Protein composition of mouse amniotic fluid across embryonic days 11 to 17

Amniotic fluid was collected from mouse pregnancies at embryonic days 11, 13, 15 and 17 and its proteins were profiled by label-free LC-MS/MS. The study asked whether the fluid's capacity to promote keratinocyte differentiation changes with fetal stage, and transglutaminase activity is one marker of that differentiation. Amniotic fluid is a mixture of fetal secretions, including lung fluid, urine and material shed from the skin, together with plasma-derived proteins, so its makeup shifts as fetal organs mature.

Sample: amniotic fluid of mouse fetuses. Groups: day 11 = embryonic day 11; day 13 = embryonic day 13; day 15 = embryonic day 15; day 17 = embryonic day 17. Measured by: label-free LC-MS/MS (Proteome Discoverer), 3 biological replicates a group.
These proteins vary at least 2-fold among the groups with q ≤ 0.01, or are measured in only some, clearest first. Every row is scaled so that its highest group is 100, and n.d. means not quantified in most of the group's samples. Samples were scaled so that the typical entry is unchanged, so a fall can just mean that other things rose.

Hbb-bh1 (Hemoglobin subunit beta-H1) [P04444]: day 11 = 100, day 13 = 2, day 15 = <1, day 17 = <1; Dmkn (Dermokine) [Q6P253]: day 11 = <1, day 13 = <1, day 15 = n.d., day 17 = 100; A2ml1 (Alpha-2-macroglobulin-like protein 1) [Q3UU35]: day 11 = 4, day 13 = 1, day 15 = <1, day 17 = 100; Msln (Mesothelin) [Q61468]: day 11 = <1, day 13 = 5, day 15 = 23, day 17 = 100; Muc19 (Submandibular gland protein C) [Q6JHY2]: day 11 = <1, day 13 = <1, day 15 = <1, day 17 = 100; Bpifb9a (Vomeromodulin) [Q80XI7]: day 11 = <1, day 13 = n.d., day 15 = <1, day 17 = 100; Hspb1 (Heat shock protein beta-1) [P14602]: day 11 = 3, day 13 = <1, day 15 = <1, day 17 = 100; S100a6 (Protein S100-A6) [P14069]: day 11 = 6, day 13 = <1, day 15 = 1, day 17 = 100; Apoh (Beta-2-glycoprotein 1) [Q01339]: day 11 = 2, day 13 = 17, day 15 = 35, day 17 = 100; Apob (Apolipoprotein B-100) [E9Q414]: day 11 = 88, day 13 = 100, day 15 = 49, day 17 = 4; Hbz (Hemoglobin subunit zeta) [P06467]: day 11 = 100, day 13 = 10, day 15 = 8, day 17 = 2; Mdk (Midkine) [P12025]: day 11 = 3, day 13 = 34, day 15 = 100, day 17 = 6; Anxa1 (Annexin A1) [P10107]: day 11 = 1, day 13 = <1, day 15 = 2, day 17 = 100; Cd5l (CD5 antigen-like) [Q9QWK4]: day 11 = 2, day 13 = 11, day 15 = 37, day 17 = 100; Serpina1c (Alpha-1-antitrypsin 1-3) [Q00896]: day 11 = 7, day 13 = 1, day 15 = 1, day 17 = 100; Ahsg (Alpha-2-HS-glycoprotein) [P29699]: day 11 = 5, day 13 = 8, day 15 = 23, day 17 = 100; Hp (Haptoglobin) [Q61646]: day 11 = 34, day 13 = 1, day 15 = 3, day 17 = 100; Gpc4 (Glypican-4) [P51655]: day 11 = 13, day 13 = 45, day 15 = 100, day 17 = 4; Scgb1a1 (Uteroglobin) [Q06318]: day 11 = 1, day 13 = n.d., day 15 = 18, day 17 = 100; Col6a2 (Collagen alpha-2(VI) chain) [Q02788]: day 11 = 7, day 13 = 4, day 15 = 19, day 17 = 100; Tagln (Transgelin) [P37804]: day 11 = 100, day 13 = 2, day 15 = 13, day 17 = 2; Ogn (Mimecan) [Q62000]: day 11 = 4, day 13 = 32, day 15 = 62, day 17 = 100; Pcsk9 (Proprotein convertase subtilisin/kexin type 9) [Q80W65]: day 11 = 47, day 13 = 100, day 15 = 69, day 17 = 3; Hbb-y (Hemoglobin subunit epsilon-Y2) [P02104]: day 11 = 100, day 13 = 10, day 15 = 13, day 17 = 4; Itih2 (Inter-alpha-trypsin inhibitor heavy chain H2) [Q61703]: day 11 = 9, day 13 = 23, day 15 = 47, day 17 = 100; Ppl (Periplakin) [Q9R269]: day 11 = 24, day 13 = 2, day 15 = 9, day 17 = 100; Tac3 (Tachykinin-3) [P55099]: day 11 = 10, day 13 = 52, day 15 = 100, day 17 = 5; Nccrp1 (F-box only protein 50) [G3X9C2]: day 11 = 9, day 13 = 3, day 15 = n.d., day 17 = 100; Clec11a (C-type lectin domain family 11 member A) [O88200]: day 11 = 6, day 13 = 44, day 15 = 38, day 17 = 100.
Cuzd1 (CUB and zona pellucida-like domain-containing protein 1) [P70412]: day 11 = 3, day 13 = n.d., day 15 = n.d., day 17 = 100; Serpina6 (Corticosteroid-binding globulin) [Q06770]: day 11 = 9, day 13 = 37, day 15 = 100, day 17 = 98; H2bc7 (Histone H2B type 1-F/J/L) [P10853]: day 11 = 29, day 13 = 2, day 15 = 4, day 17 = 100; P22752 (histone H2A type 1): day 11 = 35, day 13 = n.d., day 15 = 6, day 17 = 100; Fcn1 (Ficolin-1) [O70165]: day 11 = 5, day 13 = 15, day 15 = 36, day 17 = 100; Coch (Cochlin) [Q62507]: day 11 = 6, day 13 = 16, day 15 = 100, day 17 = 30; Fxyd2 (Sodium/potassium-transporting ATPase subunit gamma) [Q04646]: day 11 = 100, day 13 = 51, day 15 = 26, day 17 = 3; Hgfac (Hepatocyte growth factor activator serine protease) [Q9R098]: day 11 = 7, day 13 = 3, day 15 = 32, day 17 = 100; Hbb-b1 (Hemoglobin subunit beta-1) [P02088]: day 11 = 100, day 13 = 2, day 15 = 7, day 17 = 22; Ext2 (Exostosin-2) [P70428]: day 11 = 89, day 13 = 100, day 15 = 74, day 17 = 8; Alb (Albumin) [P07724]: day 11 = 13, day 13 = 20, day 15 = 37, day 17 = 100; Fgfbp1 (Fibroblast growth factor-binding protein 1) [O70514]: day 11 = n.d., day 13 = 2, day 15 = 100, day 17 = 45; Ces1c (Carboxylesterase 1C) [P23953]: day 11 = 100, day 13 = 3, day 15 = 8, day 17 = 11; Itih3 (Inter-alpha-trypsin inhibitor heavy chain H3) [Q61704]: day 11 = 10, day 13 = 9, day 15 = 69, day 17 = 100; Agt (Angiotensinogen) [P11859]: day 11 = 8, day 13 = 56, day 15 = 100, day 17 = 88; Ighg2b (Immunoglobulin heavy constant gamma 2B) [P01867]: day 11 = 11, day 13 = 66, day 15 = 100, day 17 = 39; Clec3b (Tetranectin) [P43025]: day 11 = 6, day 13 = n.d., day 15 = n.d., day 17 = 100; Csf1 (Macrophage colony-stimulating factor 1) [P07141]: day 11 = 10, day 13 = 100, day 15 = 36, day 17 = 4; Hapln1 (Hyaluronan and proteoglycan link protein 1) [Q9QUP5]: day 11 = 100, day 13 = 46, day 15 = 12, day 17 = n.d.; Ndrg1 (Protein NDRG1) [Q62433]: day 11 = 4, day 13 = n.d., day 15 = n.d., day 17 = 100; Gc (Vitamin D-binding protein) [P21614]: day 11 = 17, day 13 = 43, day 15 = 58, day 17 = 100; Lamb3 (Laminin subunit beta-3) [Q61087]: day 11 = 8, day 13 = n.d., day 15 = 11, day 17 = 100; Ecm1 (Extracellular matrix protein 1) [Q61508]: day 11 = 17, day 13 = 16, day 15 = 16, day 17 = 100; F12 (Coagulation factor XII) [Q80YC5]: day 11 = 8, day 13 = 21, day 15 = 60, day 17 = 100; Hba (Hemoglobin subunit alpha) [P01942]: day 11 = 100, day 13 = 11, day 15 = 16, day 17 = 12; Tff3 (Trefoil factor 3) [Q62395]: day 11 = 7, day 13 = 8, day 15 = 9, day 17 = 100; Plod2 (Procollagen-lysine,2-oxoglutarate 5-dioxygenase 2) [Q9R0B9]: day 11 = 100, day 13 = 84, day 15 = 11, day 17 = 19; Amy1 (Alpha-amylase 1) [P00687]: day 11 = n.d., day 13 = 4, day 15 = n.d., day 17 = 100; Serpinc1 (Antithrombin-III) [P32261]: day 11 = 16, day 13 = 19, day 15 = 39, day 17 = 100.
Pzp (Pregnancy zone protein) [Q61838]: day 11 = 57, day 13 = 5, day 15 = 24, day 17 = 100; Atp6ap1 (V-type proton ATPase subunit S1) [Q9R1Q9]: day 11 = 78, day 13 = 100, day 15 = 50, day 17 = 6; Lox (Protein-lysine 6-oxidase) [P28301]: day 11 = 11, day 13 = 28, day 15 = 36, day 17 = 100; Cdh11 (Cadherin-11) [P55288]: day 11 = 81, day 13 = 82, day 15 = 100, day 17 = 15; Hsp90aa1 (Heat shock protein HSP 90-alpha) [P07901]: day 11 = 87, day 13 = 7, day 15 = 7, day 17 = 100; Arg1 (Arginase-1) [Q61176]: day 11 = n.d., day 13 = 5, day 15 = n.d., day 17 = 100; Sfn (14-3-3 protein sigma) [O70456]: day 11 = 18, day 13 = 13, day 15 = 17, day 17 = 100; Pgm1 (Phosphoglucomutase-1) [Q9D0F9]: day 11 = 20, day 13 = 6, day 15 = n.d., day 17 = 100; C4b (Complement C4-B) [P01029]: day 11 = 7, day 13 = 29, day 15 = 100, day 17 = 52; Idh1 (Isocitrate dehydrogenase [NADP] cytoplasmic) [O88844]: day 11 = 13, day 13 = 79, day 15 = 100, day 17 = 22; Cfp (Properdin) [P11680]: day 11 = 6, day 13 = 23, day 15 = 21, day 17 = 100; Tcn2 (Transcobalamin-2) [O88968]: day 11 = 100, day 13 = 97, day 15 = 21, day 17 = 10; Tf (Serotransferrin) [Q921I1]: day 11 = 10, day 13 = 58, day 15 = 59, day 17 = 100; Bpifb1 (BPI fold-containing family B member 1) [Q61114]: day 11 = n.d., day 13 = n.d., day 15 = 5, day 17 = 100; Ezr (Ezrin) [P26040]: day 11 = 43, day 13 = 8, day 15 = 19, day 17 = 100; P03987 (Ig gamma-3 chain C region): day 11 = 17, day 13 = 28, day 15 = 100, day 17 = 30; Pnliprp1 (Inactive pancreatic lipase-related protein 1) [Q5BKQ4]: day 11 = n.d., day 13 = 17, day 15 = 78, day 17 = 100; H4c1 (Histone H4) [P62806]: day 11 = 50, day 13 = 11, day 15 = 11, day 17 = 100; Efemp2 (EGF-containing fibulin-like extracellular matrix protein 2) [Q9WVJ9]: day 11 = 100, day 13 = 65, day 15 = 15, day 17 = 12; Slc38a10 (Solute carrier family 38 member 10) [Q5I012]: day 11 = 15, day 13 = 42, day 15 = 99, day 17 = 100; Col11a1 (Collagen alpha-1(XI) chain) [Q61245]: day 11 = 48, day 13 = 79, day 15 = 100, day 17 = 18; Fetub (Fetuin-B) [Q9QXC1]: day 11 = 8, day 13 = 20, day 15 = 11, day 17 = 100; Gpc3 (Glypican-3) [Q8CFZ4]: day 11 = n.d., day 13 = 39, day 15 = 100, day 17 = 11; Pgd (6-phosphogluconate dehydrogenase, decarboxylating) [Q9DCD0]: day 11 = 14, day 13 = n.d., day 15 = 5, day 17 = 100; Mt2 (Metallothionein-2) [P02798]: day 11 = 100, day 13 = 8, day 15 = 16, day 17 = 52; Capg (Macrophage-capping protein) [P24452]: day 11 = 6, day 13 = 7, day 15 = n.d., day 17 = 100; Vcan (Versican core protein) [Q62059]: day 11 = 100, day 13 = 87, day 15 = 40, day 17 = 16; Rps3 (Small ribosomal subunit protein uS3) [P62908]: day 11 = 100, day 13 = n.d., day 15 = 10, day 17 = n.d.; Ptk7 (Inactive tyrosine-protein kinase 7) [Q8BKG3]: day 11 = 68, day 13 = 100, day 15 = 66, day 17 = 10.
Eln (Elastin) [P54320]: day 11 = 10, day 13 = 57, day 15 = 100, day 17 = 38; C8b (Complement component C8 beta chain) [Q8BH35]: day 11 = 7, day 13 = 12, day 15 = 79, day 17 = 100; Tnc (Tenascin) [Q80YX1]: day 11 = 94, day 13 = 100, day 15 = 77, day 17 = 11; Rplp2 (Large ribosomal subunit protein P2) [P99027]: day 11 = 100, day 13 = 8, day 15 = n.d., day 17 = 20; Prnp (Major prion protein) [P04925]: day 11 = 12, day 13 = 79, day 15 = 100, day 17 = 29; Minpp1 (Multiple inositol polyphosphate phosphatase 1) [Q9Z2L6]: day 11 = 100, day 13 = 91, day 15 = 41, day 17 = 14; Proc (Vitamin K-dependent protein C) [P33587]: day 11 = n.d., day 13 = 8, day 15 = n.d., day 17 = 100; Epha4 (Ephrin type-A receptor 4) [Q03137]: day 11 = 56, day 13 = 99, day 15 = 100, day 17 = 17; Igkc (Immunoglobulin kappa constant) [P01837]: day 11 = 14, day 13 = 41, day 15 = 100, day 17 = 45; Fabp5 (Fatty acid-binding protein 5) [Q05816]: day 11 = 22, day 13 = 22, day 15 = 17, day 17 = 100; Afm (Afamin) [O89020]: day 11 = 19, day 13 = 24, day 15 = 49, day 17 = 100; Serpina3k (Serine protease inhibitor A3K) [P07759]: day 11 = 100, day 13 = 10, day 15 = 12, day 17 = 43; Ywhaz (14-3-3 protein zeta/delta) [P63101]: day 11 = 44, day 13 = 15, day 15 = 24, day 17 = 100; Ambp (Protein AMBP) [Q07456]: day 11 = 19, day 13 = 42, day 15 = 60, day 17 = 100; B3gnt7 (UDP-GlcNAc:betaGal beta-1,3-N-acetylglucosaminyltransferase 7) [Q8K0J2]: day 11 = 10, day 13 = 23, day 15 = 100, day 17 = n.d.; Nectin2 (Nectin-2) [P32507]: day 11 = 100, day 13 = 32, day 15 = 44, day 17 = 10; Serpina1d (Alpha-1-antitrypsin 1-4) [Q00897]: day 11 = 18, day 13 = 25, day 15 = 26, day 17 = 100; Metrn (Meteorin) [Q8C1Q4]: day 11 = 100, day 13 = 24, day 15 = n.d., day 17 = 11; Col11a2 (Collagen alpha-2(XI) chain) [Q64739]: day 11 = n.d., day 13 = 16, day 15 = 100, day 17 = n.d.; Islr (Immunoglobulin superfamily containing leucine-rich repeat protein) [Q6GU68]: day 11 = 32, day 13 = 83, day 15 = 11, day 17 = 100; Igf2 (Insulin-like growth factor 2) [P09535]: day 11 = 100, day 13 = 95, day 15 = 96, day 17 = 12; Plod1 (Procollagen-lysine,2-oxoglutarate 5-dioxygenase 1) [Q9R0E2]: day 11 = 100, day 13 = 73, day 15 = 68, day 17 = 14; Htra1 (Serine protease HTRA1) [Q9R118]: day 11 = 21, day 13 = 8, day 15 = 42, day 17 = 100; Gdi2 (Rab GDP dissociation inhibitor beta) [Q61598]: day 11 = 100, day 13 = 36, day 15 = 17, day 17 = 77; Hnrnpk (Heterogeneous nuclear ribonucleoprotein K) [P61979]: day 11 = 100, day 13 = 12, day 15 = n.d., day 17 = 76; Psca (Prostate stem cell antigen) [P57096]: day 11 = 13, day 13 = n.d., day 15 = n.d., day 17 = 100; Mbl2 (Mannose-binding protein C) [P41317]: day 11 = 100, day 13 = 65, day 15 = 50, day 17 = 13; Lcp1 (Plastin-2) [Q61233]: day 11 = 17, day 13 = 21, day 15 = 100, day 17 = n.d.; Apoe (Apolipoprotein E) [P08226]: day 11 = 65, day 13 = 99, day 15 = 100, day 17 = 13.
Actc1 (Actin, alpha cardiac muscle 1) [P68033]: day 11 = 16, day 13 = 23, day 15 = 29, day 17 = 100; Tgfbr3 (Transforming growth factor beta receptor type 3) [O88393]: day 11 = 100, day 13 = 59, day 15 = 48, day 17 = 17; Mrc2 (C-type mannose receptor 2) [Q64449]: day 11 = 64, day 13 = 100, day 15 = 64, day 17 = 14; Vcp (Transitional endoplasmic reticulum ATPase) [Q01853]: day 11 = 67, day 13 = 10, day 15 = n.d., day 17 = 100; Pcdh12 (Protocadherin-12) [O55134]: day 11 = 72, day 13 = 100, day 15 = 91, day 17 = 14; Gpc1 (Glypican-1) [Q9QZF2]: day 11 = 100, day 13 = 88, day 15 = 49, day 17 = 15; C2 (Complement C2) [P21180]: day 11 = 15, day 13 = 32, day 15 = 75, day 17 = 100; Cdh2 (Cadherin-2) [P15116]: day 11 = 100, day 13 = 89, day 15 = 51, day 17 = 24; C3 (Complement C3) [P01027]: day 11 = 21, day 13 = 36, day 15 = 67, day 17 = 100; Hsp90ab1 (Heat shock protein HSP 90-beta) [P11499]: day 11 = 100, day 13 = 20, day 15 = 23, day 17 = 74; Lypd3 (Ly6/PLAUR domain-containing protein 3) [Q91YK8]: day 11 = n.d., day 13 = 11, day 15 = 100, day 17 = 31; Fras1 (Extracellular matrix organizing protein FRAS1) [Q80T14]: day 11 = 72, day 13 = 100, day 15 = 13, day 17 = n.d.; Spp2 (Secreted phosphoprotein 24) [Q8K1I3]: day 11 = 100, day 13 = 82, day 15 = 18, day 17 = 36; Sh3bgrl3 (SH3 domain-binding glutamic acid-rich-like protein 3) [Q91VW3]: day 11 = 34, day 13 = 16, day 15 = n.d., day 17 = 100; Cdh3 (Cadherin-3) [P10287]: day 11 = 50, day 13 = 94, day 15 = 100, day 17 = 21; Vim (Vimentin) [P20152]: day 11 = 100, day 13 = 29, day 15 = 13, day 17 = 18; Mt1 (Metallothionein-1) [P02802]: day 11 = 100, day 13 = 12, day 15 = 19, day 17 = 56; Bmp1 (Bone morphogenetic protein 1) [P98063]: day 11 = 55, day 13 = 100, day 15 = 41, day 17 = 21; Nell2 (Protein kinase C-binding protein NELL2) [Q61220]: day 11 = 89, day 13 = 100, day 15 = 92, day 17 = 16; Man1a1 (Mannosyl-oligosaccharide 1,2-alpha-mannosidase IA) [P45700]: day 11 = 100, day 13 = 62, day 15 = 56, day 17 = 19; Wfdc2 (WAP four-disulfide core domain protein 2) [Q9DAU7]: day 11 = 19, day 13 = 22, day 15 = 37, day 17 = 100; Ran (GTP-binding nuclear protein Ran) [P62827]: day 11 = 100, day 13 = 13, day 15 = 18, day 17 = 23; Rack1 (Small ribosomal subunit protein RACK1) [P68040]: day 11 = 100, day 13 = 30, day 15 = 16, day 17 = 94; Igfbp4 (Insulin-like growth factor-binding protein 4) [P47879]: day 11 = 99, day 13 = 100, day 15 = 53, day 17 = 29; Pgk1 (Phosphoglycerate kinase 1) [P09411]: day 11 = 86, day 13 = 16, day 15 = 17, day 17 = 100; Shbg (Sex hormone-binding globulin) [P97497]: day 11 = 20, day 13 = 50, day 15 = 66, day 17 = 100; Cfi (Complement factor I) [Q61129]: day 11 = 29, day 13 = 61, day 15 = 69, day 17 = 100; Itih1 (Inter-alpha-trypsin inhibitor heavy chain H1) [Q61702]: day 11 = 18, day 13 = 16, day 15 = 35, day 17 = 100; C1qb (Complement C1q subcomponent subunit B) [P14106]: day 11 = 21, day 13 = 76, day 15 = 100, day 17 = 97.
A1bg (Alpha-1B-glycoprotein) [Q19LI2]: day 11 = 100, day 13 = 19, day 15 = 19, day 17 = 21; Prdx1 (Peroxiredoxin-1) [P35700]: day 11 = 68, day 13 = 24, day 15 = 19, day 17 = 100; Vcam1 (Vascular cell adhesion protein 1) [P29533]: day 11 = 28, day 13 = 65, day 15 = 98, day 17 = 100; Serping1 (Plasma protease C1 inhibitor) [P97290]: day 11 = 22, day 13 = 53, day 15 = 100, day 17 = 48; Pebp1 (Phosphatidylethanolamine-binding protein 1) [P70296]: day 11 = 63, day 13 = 21, day 15 = 30, day 17 = 100; Kng1 (Kininogen-1) [O08677]: day 11 = 31, day 13 = 54, day 15 = 75, day 17 = 100; Lama1 (Laminin subunit alpha-1) [P19137]: day 11 = 100, day 13 = 18, day 15 = n.d., day 17 = n.d.; Akr1a1 (Aldo-keto reductase family 1 member A1) [Q9JII6]: day 11 = 53, day 13 = 17, day 15 = 32, day 17 = 100; Pltp (Phospholipid transfer protein) [P55065]: day 11 = 64, day 13 = 100, day 15 = 67, day 17 = 21; Rps28 (Small ribosomal subunit protein eS28) [P62858]: day 11 = 100, day 13 = 19, day 15 = 32, day 17 = 58; Calr (Calreticulin) [P14211]: day 11 = 100, day 13 = 23, day 15 = 17, day 17 = 86; P01644 (Ig kappa chain V-V region HP R16.7): day 11 = n.d., day 13 = 17, day 15 = 100, day 17 = n.d.; Col4a2 (Collagen alpha-2(IV) chain) [P08122]: day 11 = 20, day 13 = 32, day 15 = 57, day 17 = 100; Actb (Actin, cytoplasmic 1) [P60710]: day 11 = 48, day 13 = 30, day 15 = 37, day 17 = 100; Matn4 (Matrilin-4) [O89029]: day 11 = 22, day 13 = 100, day 15 = 53, day 17 = 46; Cd93 (Complement component C1q receptor) [O89103]: day 11 = 53, day 13 = 79, day 15 = 100, day 17 = 21; Cpa2 (Carboxypeptidase A2) [Q504N0]: day 11 = 100, day 13 = 26, day 15 = 34, day 17 = n.d.; F2 (Prothrombin) [P19221]: day 11 = 30, day 13 = 61, day 15 = 62, day 17 = 100; Heph (Hephaestin) [Q9Z0Z4]: day 11 = 76, day 13 = 92, day 15 = 100, day 17 = 21; Clu (Clusterin) [Q06890]: day 11 = 33, day 13 = 39, day 15 = 51, day 17 = 100; Ptma (Prothymosin alpha) [P26350]: day 11 = 100, day 13 = 19, day 15 = 23, day 17 = 31; Tie1 (Tyrosine-protein kinase receptor Tie-1) [Q06806]: day 11 = 100, day 13 = 95, day 15 = 40, day 17 = 24; Pros1 (Vitamin K-dependent protein S) [Q08761]: day 11 = 83, day 13 = 100, day 15 = 83, day 17 = 26; Lama5 (Laminin subunit alpha-5) [Q61001]: day 11 = 42, day 13 = 24, day 15 = 100, day 17 = 59; Cdh15 (Cadherin-15) [P33146]: day 11 = 53, day 13 = 83, day 15 = 100, day 17 = 29; Lamb1 (Laminin subunit beta-1) [P02469]: day 11 = 100, day 13 = 70, day 15 = 95, day 17 = 20; Eef2 (Elongation factor 2) [P58252]: day 11 = 95, day 13 = 37, day 15 = 28, day 17 = 100; Kpnb1 (Importin subunit beta-1) [P70168]: day 11 = 100, day 13 = 20, day 15 = 32, day 17 = n.d.; Thbs1 (Thrombospondin-1) [P35441]: day 11 = 75, day 13 = 100, day 15 = 57, day 17 = 31.
Amy2a5 (Pancreatic alpha-amylase 2a5) [P00688]: day 11 = 24, day 13 = 38, day 15 = 42, day 17 = 100; Dag1 (Dystroglycan 1) [Q62165]: day 11 = 100, day 13 = 95, day 15 = 67, day 17 = 33; Ccn4 (CCN family member 4) [O54775]: day 11 = 60, day 13 = 100, day 15 = 31, day 17 = 23; Eef1a1 (Elongation factor 1-alpha 1) [P10126]: day 11 = 100, day 13 = 32, day 15 = 26, day 17 = 97; C1qa (Complement C1q subcomponent subunit A) [P98086]: day 11 = 24, day 13 = 98, day 15 = 100, day 17 = 75; Prdx2 (Peroxiredoxin-2) [Q61171]: day 11 = 100, day 13 = 29, day 15 = 39, day 17 = 75; Sparc (SPARC) [P07214]: day 11 = 29, day 13 = 49, day 15 = 100, day 17 = 96; Angptl3 (Angiopoietin-related protein 3) [Q9R182]: day 11 = n.d., day 13 = n.d., day 15 = 16, day 17 = 100; Mmrn2 (Multimerin-2) [A6H6E2]: day 11 = 95, day 13 = 100, day 15 = 32, day 17 = n.d.; Mfap2 (Microfibrillar-associated protein 2) [P55002]: day 11 = 100, day 13 = 84, day 15 = 32, day 17 = n.d.; Agrn (Agrin) [A2ASQ1]: day 11 = 95, day 13 = 100, day 15 = 71, day 17 = 31; Spon1 (Spondin-1) [Q8VCC9]: day 11 = 39, day 13 = 31, day 15 = 76, day 17 = 100; Tgfbi (Transforming growth factor-beta-induced protein ig-h3) [P82198]: day 11 = 71, day 13 = 100, day 15 = 87, day 17 = 32; Igfbpl1 (Insulin-like growth factor-binding protein-like 1) [Q80W15]: day 11 = 100, day 13 = 64, day 15 = 31, day 17 = n.d.; Ywhaq (14-3-3 protein theta) [P68254]: day 11 = 100, day 13 = 31, day 15 = 34, day 17 = 82; Gpx3 (Glutathione peroxidase 3) [P46412]: day 11 = 80, day 13 = 100, day 15 = 54, day 17 = 38; Pkm (Pyruvate kinase PKM) [P52480]: day 11 = 62, day 13 = 32, day 15 = 58, day 17 = 100; Ptprk (Receptor-type tyrosine-protein phosphatase kappa) [P35822]: day 11 = 100, day 13 = 71, day 15 = 48, day 17 = n.d.; Cdh5 (Cadherin-5) [P55284]: day 11 = 89, day 13 = 100, day 15 = 83, day 17 = 43; Atf6b (Cyclic AMP-dependent transcription factor ATF-6 beta) [O35451]: day 11 = 100, day 13 = 90, day 15 = 39, day 17 = n.d.; Ltbp4 (Latent-transforming growth factor beta-binding protein 4) [Q8K4G1]: day 11 = 37, day 13 = 76, day 15 = 100, day 17 = 57; Habp2 (Factor VII-activating protease) [Q8K0D2]: day 11 = 55, day 13 = 100, day 15 = 67, day 17 = 34; Fbln5 (Fibulin-5) [Q9WVH9]: day 11 = 56, day 13 = 100, day 15 = 82, day 17 = 35; Golm1 (Golgi membrane protein 1) [Q91XA2]: day 11 = 100, day 13 = 59, day 15 = 48, day 17 = n.d.; Gcnt1 (Beta-1,3-galactosyl-O-glycosyl-glycoprotein beta-1,6-N-acetylglucosaminyltransferase) [Q09324]: day 11 = 37, day 13 = 52, day 15 = 100, day 17 = n.d.; Lgmn (Legumain) [O89017]: day 11 = 47, day 13 = 40, day 15 = 100, day 17 = n.d.; Igdcc3 (Immunoglobulin superfamily DCC subclass member 3) [Q8BQC3]: day 11 = 100, day 13 = 41, day 15 = n.d., day 17 = n.d.; Man2a1 (Alpha-mannosidase 2) [P27046]: day 11 = 99, day 13 = 100, day 15 = 41, day 17 = n.d.; Inhca (Inhibitor of carbonic anhydrase) [Q9DBD0]: day 11 = 44, day 13 = 70, day 15 = 83, day 17 = 100.
Cfb (Complement factor B) [P04186]: day 11 = 43, day 13 = 73, day 15 = 88, day 17 = 100; Oaf (Out at first protein homolog) [Q8QZR4]: day 11 = 100, day 13 = 91, day 15 = 41, day 17 = 41; Apoa2 (Apolipoprotein A-II) [P09813]: day 11 = 100, day 13 = 67, day 15 = 39, day 17 = 46; Dlk1 (Protein delta homolog 1) [Q09163]: day 11 = 39, day 13 = 100, day 15 = 87, day 17 = 92; Fgg (Fibrinogen gamma chain) [Q8VCM7]: day 11 = 43, day 13 = 76, day 15 = 100, day 17 = 42; Lypd5 (Ly6/PLAUR domain-containing protein 5) [Q9D7Z7]: day 11 = n.d., day 13 = n.d., day 15 = n.d., day 17 = 100; Bpifa2 (BPI fold-containing family A member 2) [P07743]: day 11 = n.d., day 13 = n.d., day 15 = n.d., day 17 = 100.

The embryonic hemoglobins beta-H1, zeta and epsilon-Y2 are highest at day 11 and fall sharply afterwards, consistent with the replacement of primitive by definitive erythropoiesis, though some globin signal may come from fetal blood in the samples. Epidermal differentiation proteins such as dermokine, alpha-2-macroglobulin-like 1 and periplakin peak at day 17, around the time the stratified fetal epidermis forms its barrier. Secretory proteins from the airway and glands, including uteroglobin, vomeromodulin and Muc19, also peak late.